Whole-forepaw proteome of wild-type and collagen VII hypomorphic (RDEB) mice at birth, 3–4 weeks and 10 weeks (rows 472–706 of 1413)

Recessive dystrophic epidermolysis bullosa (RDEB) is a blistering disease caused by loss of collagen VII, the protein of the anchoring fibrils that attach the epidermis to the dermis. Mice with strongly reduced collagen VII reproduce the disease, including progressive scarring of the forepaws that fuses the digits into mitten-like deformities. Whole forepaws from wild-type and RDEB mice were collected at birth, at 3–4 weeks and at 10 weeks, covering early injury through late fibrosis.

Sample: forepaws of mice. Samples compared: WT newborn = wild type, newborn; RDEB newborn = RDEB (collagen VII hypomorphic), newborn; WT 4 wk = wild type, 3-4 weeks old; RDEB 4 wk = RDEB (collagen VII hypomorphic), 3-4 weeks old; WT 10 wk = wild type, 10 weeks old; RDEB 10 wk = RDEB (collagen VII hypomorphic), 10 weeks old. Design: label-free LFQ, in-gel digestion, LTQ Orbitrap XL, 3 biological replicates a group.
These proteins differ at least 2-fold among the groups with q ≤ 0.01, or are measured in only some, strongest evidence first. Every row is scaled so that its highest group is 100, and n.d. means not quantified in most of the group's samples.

Gene,Protein id,Name,WT newborn,RDEB newborn,WT 4 wk,RDEB 4 wk,WT 10 wk,RDEB 10 wk
G6pdx,Q00612,Glucose-6-phosphate 1-dehydrogenase X,40,27,44,57,48,100
Sorbs2,Q3UTJ2,Sorbin and SH3 domain-containing protein 2,34,29,14,15,100,95
Serpinb3b,Q9D1Q5,Serpin B10,29,32,23,42,22,100
Ubl5,Q9EPV8,Ubiquitin-like protein 5,28,17,7,18,100,72
H2bc4/H2bc9/H2bc18/…,Q6ZWY9,Histone H2B type 1-C/E/G,16,38,43,47,100,81
P01631,P01631,Ig kappa chain V-II region 26-10,n.d.,11,16,12,44,100
Phex,P70669,Phosphate-regulating neutral endopeptidase PHEX,15,30,95,100,n.d.,44
Ugt1a7/Ugt1a9/Ugt1a2,Q6ZQM8,UDP-glucuronosyltransferase 1A7,21,49,61,60,93,100
Pck2,Q8BH04,"Phosphoenolpyruvate carboxykinase [GTP], mitochondrial",58,43,100,47,24,28
Tkt,P40142,Transketolase,37,42,47,46,100,100
Eln,P54320,Elastin,100,97,34,44,n.d.,16
Ube2z,Q3UE37,Ubiquitin-conjugating enzyme E2 Z,60,100,15,52,44,57
Rab35,Q6PHN9,Ras-related protein Rab-35,42,27,20,100,49,58
Ap3b1,Q9Z1T1,AP-3 complex subunit beta-1,100,89,75,73,27,32
Actn2,Q9JI91,Alpha-actinin-2,13,32,24,23,100,51
Chit1,Q9D7Q1,Chitotriosidase-1,13,24,55,23,82,100
Myom1,Q62234,Myomesin-1,16,35,16,16,100,53
Ngp,O08692,Neutrophilic granule protein,15,29,8,67,65,100
Snrpg,P62309,Small nuclear ribonucleoprotein G,53,43,31,16,59,100
Lama2,Q60675,Laminin subunit alpha-2,27,39,48,61,100,94
Ctsl,P06797,Procathepsin L,21,30,37,64,78,100
Copz2,Q9JHH9,Coatomer subunit zeta-2,62,53,100,87,18,30
Lmna,P48678,Prelamin-A/C,31,42,46,58,100,98
H1f10,Q80ZM5,"H1 histone family, member X",78,100,19,26,n.d.,n.d.
Pdhb,Q9D051,"Pyruvate dehydrogenase E1 component subunit beta, mitochondrial",30,27,45,32,100,69
Blvra,Q9CY64,Biliverdin reductase A,32,28,68,47,76,100
Afm,O89020,Afamin,14,19,100,92,61,74
Trim29,Q8R2Q0,Tripartite motif-containing protein 29,24,27,46,30,100,61
Gorasp2,Q99JX3,Golgi reassembly-stacking protein 2,33,71,100,95,28,28
Ak1,Q9R0Y5,Adenylate kinase isoenzyme 1,18,32,25,22,100,63
Ilf2,Q9CXY6,Interleukin enhancer-binding factor 2,100,82,65,46,28,29
Arcn1,Q5XJY5,Coatomer subunit delta,100,86,81,92,33,36
Rbp1,Q00915,Retinol-binding protein 1,32,27,27,62,24,100
Tcirg1,Q9JHF5,V-type proton ATPase subunit a,21,30,56,98,30,100
Ggct,Q9D7X8,Gamma-glutamylcyclotransferase,100,95,49,46,31,22
Dkc1,Q9ESX5,H/ACA ribonucleoprotein complex subunit DKC1,100,87,72,53,24,30
Cbx1,P83917,Chromobox protein homolog 1,83,100,72,74,22,26
Krtap19-3,Q925H6,Keratin-associated protein 19-3,n.d.,n.d.,100,61,10,n.d.
Fabp3,P11404,"Fatty acid-binding protein, heart",10,19,30,35,100,49
Rtn2,O70622,Reticulon-2,10,23,29,32,100,33
Ada,P03958,Adenosine deaminase,22,29,31,57,32,100
Serpinb12,Q9D7P9,Serpin B12,70,66,28,29,100,86
Dpt,Q9QZZ6,Dermatopontin,17,23,64,51,100,89
Pip,P02816,Prolactin-inducible protein homolog,n.d.,n.d.,21,15,41,100
Acin1,Q9JIX8,Apoptotic chromatin condensation inducer in the nucleus,100,76,46,45,25,30
Anxa1,P10107,Annexin A1,36,34,26,38,65,100
Ggh,Q9Z0L8,Gamma-glutamyl hydrolase,100,89,41,37,23,21
Anapc4,Q91W96,Anaphase-promoting complex subunit 4,93,100,36,33,n.d.,23
Casp1,P29452,Caspase-1,14,23,59,34,50,100
Erap1,Q9EQH2,Endoplasmic reticulum aminopeptidase 1,18,26,61,71,29,100
Supt16h,Q920B9,FACT complex subunit SPT16,81,100,48,55,30,32
Ndufb3,Q9CQZ6,NADH dehydrogenase [ubiquinone] 1 beta subcomplex subunit 3,20,35,65,31,100,42
Ptgs1,P22437,Prostaglandin G/H synthase 1,18,n.d.,52,67,100,66
Snrnp70,Q62376,U1 small nuclear ribonucleoprotein 70 kDa,81,100,52,48,24,50
Arhgef7,Q9ES28,Rho guanine nucleotide exchange factor 7,100,92,52,51,26,25
Pdxk,Q8K183,Pyridoxal kinase,21,22,66,47,94,100
Mdh2,P08249,"Malate dehydrogenase, mitochondrial",32,28,48,29,100,59
Epb41l3,Q9WV92,Band 4.1-like protein 3,100,89,31,22,20,32
Ctsa,P16675,Lysosomal protective protein,26,27,57,100,41,58
Mri1,Q9CQT1,Methylthioribose-1-phosphate isomerase,72,100,19,21,19,23
Scgb2b2,Q6UGQ3,Secretoglobin family 2B member 2,13,n.d.,98,83,40,100
Acta2/Actg2,P62737,"Actin, aortic smooth muscle",61,100,43,19,49,75
Col5a2,Q3U962,Collagen alpha-2(V) chain,38,29,40,47,100,90
Tial1,P70318,Nucleolysin TIAR,100,86,72,78,31,24
Ergic1,Q9DC16,Endoplasmic reticulum-Golgi intermediate compartment protein 1,100,87,98,45,26,32
Alad,P10518,Delta-aminolevulinic acid dehydratase,17,34,100,47,74,52
Hspa2,P17156,Heat shock-related 70 kDa protein 2,20,19,48,27,100,30
Lamc2,Q61092,Laminin subunit gamma-2,n.d.,n.d.,17,11,100,22
Mcm6,P97311,DNA replication licensing factor MCM6,100,93,49,55,27,29
Thbs3,Q05895,Thrombospondin-3,76,73,100,67,24,23
Hspb1,P14602,Heat shock protein beta-1,41,55,33,48,100,70
Rab10,P61027,Ras-related protein Rab-10,46,53,19,81,80,100
Rpl15,Q9CZM2,Large ribosomal subunit protein eL15,76,45,58,100,23,35
Kera,O35367,Keratocan,32,30,84,100,32,27
Ptgfrn,Q9WV91,Prostaglandin F2 receptor negative regulator,83,100,62,59,26,29
Cnp,P16330,"2',3'-cyclic-nucleotide 3'-phosphodiesterase",37,20,68,63,70,100
Crat,P47934,Carnitine O-acetyltransferase,13,18,77,44,100,79
Rcc2,Q8BK67,Protein RCC2,100,79,73,88,29,29
Fetub,Q9QXC1,Fetuin-B,16,19,18,26,36,100
Creg1,O88668,Protein CREG1,26,19,19,22,70,100
Pzp,Q61838,Pregnancy zone protein,20,29,29,69,62,100
Serpinb6,Q60854,Serpin B6,33,27,69,53,100,91
Bzw1,Q9CQC6,eIF5-mimic protein 2,100,69,58,61,25,45
Golim4,Q8BXA1,Golgi integral membrane protein 4,75,62,100,93,27,36
Rplp2,P99027,Large ribosomal subunit protein P2,74,100,58,69,24,56
Sfxn3,Q91V61,Sideroflexin-3,31,32,81,51,100,80
Kyat1,Q8BTY1,Kynurenine--oxoglutarate transaminase 1,24,39,89,97,96,100
Gpld1,O70362,Phosphatidylinositol-glycan-specific phospholipase D,15,15,26,17,33,100
Fmod,P50608,Fibromodulin,35,42,100,80,69,60
Thrap3,Q569Z6,Thyroid hormone receptor-associated protein 3,85,100,87,74,26,33
Prrc1,Q3UPH1,Protein PRRC1,100,47,62,56,26,19
Nrdc,Q8BHG1,Nardilysin,100,95,77,77,37,35
Thoc1,Q8R3N6,THO complex subunit 1,100,79,61,43,n.d.,24
Lgals3,P16110,Galectin-3,25,32,46,35,88,100
Aamdc,Q8R0P4,Mth938 domain-containing protein,45,41,25,26,100,16
Rplp1,P47955,Large ribosomal subunit protein P1,100,96,30,20,17,45
Cd9,P40240,CD9 antigen,27,29,19,29,87,100
Fbln2,P37889,Fibulin-2,96,100,34,73,26,30
Etfa,Q99LC5,"Electron transfer flavoprotein subunit alpha, mitochondrial",31,19,70,50,100,79
Tubb5,P99024,Tubulin beta-5 chain,50,100,42,34,28,42
Cfi,Q61129,Complement factor I,15,16,59,47,45,100
Tnnc1,P19123,"Troponin C, slow skeletal and cardiac muscles",42,100,46,13,17,14
Gar1,Q9CY66,H/ACA ribonucleoprotein complex subunit 1,77,68,20,100,28,19
Akap12,Q9WTQ5,A-kinase anchor protein 12,100,91,25,26,31,31
Naaa,Q9D7V9,N-acylethanolamine-hydrolyzing acid amidase,n.d.,29,40,42,25,100
Dek,Q7TNV0,Protein DEK,72,100,75,75,26,54
Sec24b,Q80ZX0,"SEC24 homolog B, COPII coat complex component",70,100,43,32,32,24
Hdlbp,Q8VDJ3,Vigilin,71,81,88,100,36,42
Acadvl,P50544,"Very long-chain specific acyl-CoA dehydrogenase, mitochondrial",28,43,89,66,100,100
Neb,A2AQA9,Nebulin,20,36,29,24,100,63
Aldh6a1,Q9EQ20,"Methylmalonate-semialdehyde/malonate-semialdehyde dehydrogenase [acylating], mitochondrial",25,35,57,31,100,97
Ube2k,P61087,Ubiquitin-conjugating enzyme E2 K,87,100,43,56,28,30
Selenbp1/Selenbp2,P17563,Methanethiol oxidase,26,23,36,41,100,58
Myof,Q69ZN7,Myoferlin,39,29,60,64,87,100
Jpt2,Q6PGH2,Jupiter microtubule associated homolog 2,100,36,42,29,23,22
Myl1,P05977,"Myosin light chain 1/3, skeletal muscle isoform",23,52,20,32,100,56
Arl3,Q9WUL7,ADP-ribosylation factor-like protein 3,100,93,38,34,29,29
Adipoq,Q60994,Adiponectin,35,29,72,100,65,99
Ctsz,Q9WUU7,Cathepsin Z,70,70,50,100,24,79
Mgp,P19788,Matrix Gla protein,29,28,15,18,77,100
Cyp4f39,Q8BGU0,"Cytochrome P450, family 4, subfamily f, polypeptide 39",25,25,19,28,100,45
Gsta4,P24472,Glutathione S-transferase A4,17,25,30,42,55,100
Hnrnph3,D3YWT1,Heterogeneous nuclear ribonucleoprotein H3,98,100,84,26,56,34
Urah,Q9CRB3,5-hydroxyisourate hydrolase,49,32,19,73,100,99
Prph,P15331,Peripherin,38,30,43,41,100,100
Cul4a,Q3TCH7,Cullin-4A,100,100,49,34,n.d.,20
Rer1,Q9CQU3,Protein RER1,100,83,17,71,23,21
Scp2,P32020,Sterol carrier protein 2,12,13,46,53,100,71
Tubb6,Q922F4,Tubulin beta-6 chain,48,100,37,50,28,38
Tma7,Q8K003,Translation machinery-associated protein 7,32,23,18,68,100,40
Myom3,A2ABU4,Myomesin-3,14,39,30,25,100,51
Cenpv,Q9CXS4,Centromere protein V,28,38,30,55,98,100
Ighg2c,P01864,Ig gamma-2A chain C region secreted form,10,11,n.d.,n.d.,15,100
Idh2,P54071,"Isocitrate dehydrogenase [NADP], mitochondrial",100,100,57,54,32,38
Pnpo,Q91XF0,Pyridoxine-5'-phosphate oxidase,29,100,21,37,15,18
Prxl2a,Q9CYH2,Peroxiredoxin-like 2A,28,27,38,57,100,89
Lamtor5,Q9D1L9,Ragulator complex protein LAMTOR5,34,13,19,35,100,80
Cryl1,Q99KP3,Lambda-crystallin homolog,87,39,100,18,57,57
Igf2bp2,Q5SF07,Insulin-like growth factor 2 mRNA-binding protein 2,70,100,n.d.,23,n.d.,n.d.
Mdh1,P14152,"Malate dehydrogenase, cytoplasmic",37,30,47,41,100,97
Igha,A0A075B6A3,Immunoglobulin heavy constant alpha,n.d.,n.d.,8,n.d.,100,29
Pdlim7,Q8BVJ7,PDZ and LIM domain 7,19,43,51,23,100,43
Copb2,O55029,Coatomer subunit beta',100,90,87,80,31,60
Tmem214,Q8BM55,Transmembrane protein 214,72,58,100,62,29,29
Mbd3,Q9Z2D8,Methyl-CpG-binding domain protein 3,100,57,19,19,17,17
Pir,Q9D711,Pirin,n.d.,n.d.,38,19,100,39
Ndufa7,Q9Z1P6,NADH dehydrogenase [ubiquinone] 1 alpha subcomplex subunit 7,20,27,40,30,100,48
Clec3a,Q9EPW4,C-type lectin domain family 3 member A,43,26,100,78,36,20
Srsf6,Q3TWW8,Serine/arginine-rich splicing factor 6,85,100,25,27,26,20
Fbln1,Q08879,Fibulin-1,100,91,26,28,26,29
Sec61a1,P61620,Protein transport protein Sec61 subunit alpha isoform 1,100,79,59,87,27,40
Apob,E9Q414,Apolipoprotein B-100,39,18,16,100,41,14
Itgav,P43406,Integrin alpha-V,96,100,87,99,30,40
Nt5dc2,Q91X76,5'-nucleotidase domain containing 2,100,61,29,20,n.d.,24
Sec24d,Q6NXL1,"SEC24 homolog D, COPII coat complex component",100,97,94,76,34,31
Ptprc,P06800,Receptor-type tyrosine-protein phosphatase C,n.d.,n.d.,14,71,40,100
Cnmd,Q9Z1F6,Leukocyte cell-derived chemotaxin 1,60,100,16,18,n.d.,n.d.
Ssb,P32067,Lupus La protein homolog,100,90,49,42,33,42
Sf3b3,Q921M3,Splicing factor 3B subunit 3,96,100,58,78,30,50
Rpl22l1,Q9D7S7,Ribosomal protein eL22-like 1,74,70,100,53,22,23
Yif1b,Q9CX30,Protein YIF1B,69,48,100,72,42,31
Pds5a,Q6A026,Sister chromatid cohesion protein PDS5 homolog A,85,100,64,64,26,40
Cand2,Q6ZQ73,Cullin-associated NEDD8-dissociated protein 2,78,100,59,53,66,21
Endou,Q3V188,Uridylate-specific endoribonuclease,71,100,54,67,28,81
Pbdc1,Q9D0B6,Protein PBDC1,100,62,24,48,26,35
Bcap31,Q61335,B-cell receptor-associated protein 31,24,26,34,100,67,67
Hba,P01942,Hemoglobin subunit alpha,52,100,12,18,26,45
Larp1,Q6ZQ58,La-related protein 1,100,87,71,78,31,26
Stag2,O35638,Cohesin subunit SA-2,100,69,58,73,33,29
Fmo1,P50285,Flavin-containing monooxygenase 1,28,32,24,35,100,53
Ctsc,P97821,Dipeptidyl peptidase 1,31,29,19,38,58,100
FAM120A,Q6A0A9,Constitutive coactivator of PPAR-gamma-like protein 1,100,82,85,74,33,36
Mapre2,Q8R001,Microtubule-associated protein RP/EB family member 2,16,21,93,26,100,65
Krt72,Q6IME9,"Keratin, type II cytoskeletal 72",57,59,14,100,29,35
Rhog,P84096,Rho-related GTP-binding protein RhoG,27,37,48,76,89,100
Tmed7,E9Q7G1,Transmembrane emp24 domain-containing protein 7,58,53,100,99,34,21
Cav2,Q9WVC3,Caveolin-2,12,n.d.,83,32,78,100
Dnajc10,Q9DC23,DnaJ homolog subfamily C member 10,100,87,44,31,n.d.,23
Bin1,O08539,Myc box-dependent-interacting protein 1,59,100,27,20,32,17
Msn,P26041,Moesin,30,39,55,65,77,100
Anxa4,P97429,Annexin A4,33,29,65,62,90,100
Sec23a,Q01405,Protein transport protein Sec23A,78,76,100,81,32,40
Septin5,Q9Z2Q6,Septin-5,88,49,100,58,75,32
Tuba8,Q9JJZ2,Tubulin alpha-8 chain,25,37,42,47,100,49
Serpinb1a,Q9D154,Leukocyte elastase inhibitor A,44,45,31,61,51,100
Atxn2l,Q7TQH0,Ataxin-2-like protein,82,100,35,25,29,25
Poglut3,G5E897,Protein O-glucosyltransferase 3,81,77,100,53,29,32
Sdf2,Q9DCT5,Stromal cell-derived factor 2,68,60,100,86,28,30
Hagh,Q99KB8,"Hydroxyacylglutathione hydrolase, mitochondrial",28,27,58,90,74,100
Ass1,P16460,Argininosuccinate synthase,37,23,21,43,28,100
Akr1c18,Q8K023,Aldo-keto reductase family 1 member C18,n.d.,n.d.,12,12,100,23
Myo1b,P46735,Unconventional myosin-Ib,100,90,90,84,35,47
Actn1,Q7TPR4,Alpha-actinin-1,34,36,53,79,73,100
Sfn,O70456,14-3-3 protein sigma,24,24,28,50,60,100
Rcn2,Q8BP92,Reticulocalbin-2,76,100,79,31,22,27
Mdn1,J3QMC5,Midasin,15,25,75,38,100,88
Acbd3,Q8BMP6,Golgi resident protein GCP60,58,96,100,46,29,29
Coq9,Q8K1Z0,"Ubiquinone biosynthesis protein COQ9, mitochondrial",24,41,79,53,100,99
Pkp3,Q9QY23,Plakophilin-3,35,33,53,52,100,81
Glb1,P23780,Beta-galactosidase,100,51,54,23,n.d.,20
Pabpc4,Q91YZ8,Polyadenylate-binding protein,90,100,87,54,25,40
Cand1,Q6ZQ38,Cullin-associated NEDD8-dissociated protein 1,100,96,74,65,37,45
Lyz2,P08905,Lysozyme C-2,26,30,15,75,38,100
Ckm,P07310,Creatine kinase M-type,17,39,30,19,100,50
Calu,O35887,Calumenin,94,60,85,100,26,41
Vps26b,Q8C0E2,Vacuolar protein sorting-associated protein 26B,38,33,100,60,20,51
Cavin3,Q91VJ2,Caveolae-associated protein 3,26,31,53,63,100,56
Wdr5,P61965,WD repeat-containing protein 5,100,55,30,31,42,39
Cbx3,P23198,Chromobox protein homolog 3,93,100,50,51,24,42
Akr1b1,P45376,Aldo-keto reductase family 1 member B1,38,30,46,44,100,81
Top1,Q04750,DNA topoisomerase 1,95,100,51,58,25,36
Ppa2,Q91VM9,"Inorganic pyrophosphatase 2, mitochondrial",40,29,59,48,100,64
Myh8,P13542,Myosin-8,21,38,21,25,100,49
Ppib,P24369,Peptidyl-prolyl cis-trans isomerase B,100,84,87,77,38,43
Igf2bp3,Q9CPN8,Insulin-like growth factor 2 mRNA-binding protein 3,89,100,16,26,n.d.,19
Krt19,P19001,"Keratin, type I cytoskeletal 19",24,n.d.,56,29,70,100
Tpp2,Q64514,Tripeptidyl-peptidase 2,92,100,50,67,30,49
Ap3d1,O54774,AP-3 complex subunit delta-1,100,99,68,61,30,28
Uap1l1,Q3TW96,UDP-N-acetylhexosamine pyrophosphorylase-like protein 1,40,33,100,68,48,63
Gpnmb,Q99P91,Transmembrane glycoprotein NMB,n.d.,n.d.,n.d.,n.d.,19,100
Idh3a,Q9D6R2,"Isocitrate dehydrogenase [NAD] subunit alpha, mitochondrial",33,36,32,39,100,67
Rbm39,Q8VH51,RNA-binding protein 39,88,100,50,50,27,38
Eno2,P17183,Gamma-enolase,18,38,48,27,62,100
Gpd1l,Q3ULJ0,Glycerol-3-phosphate dehydrogenase 1-like protein,45,27,56,54,94,100
Srsf2,Q62093,Serine/arginine-rich splicing factor 2,93,100,44,38,28,27
5430402E10Rik,Q9D3N5,RIKEN cDNA 5430402E10 gene,n.d.,n.d.,19,8,9,100
S100a13,P97352,Protein S100-A13,20,35,49,33,100,54
Atp6v0c,P63082,V-type proton ATPase 16 kDa proteolipid subunit c,17,n.d.,42,100,27,49
Idh3g,P70404,"Isocitrate dehydrogenase [NAD] subunit gamma 1, mitochondrial",26,35,49,51,100,64
Mlec,Q6ZQI3,Malectin,100,82,72,100,30,40
Fkbp5,Q64378,Peptidyl-prolyl cis-trans isomerase FKBP5,21,100,n.d.,26,70,64
Ltf,P08071,Lactotransferrin,23,50,14,100,36,74
Tnni1,Q9WUZ5,"Troponin I, slow skeletal muscle",55,100,45,37,83,15
Tardbp,Q921F2,TAR DNA-binding protein 43,92,100,61,55,34,43
Cdk1,P11440,Cyclin-dependent kinase 1,86,100,55,27,34,32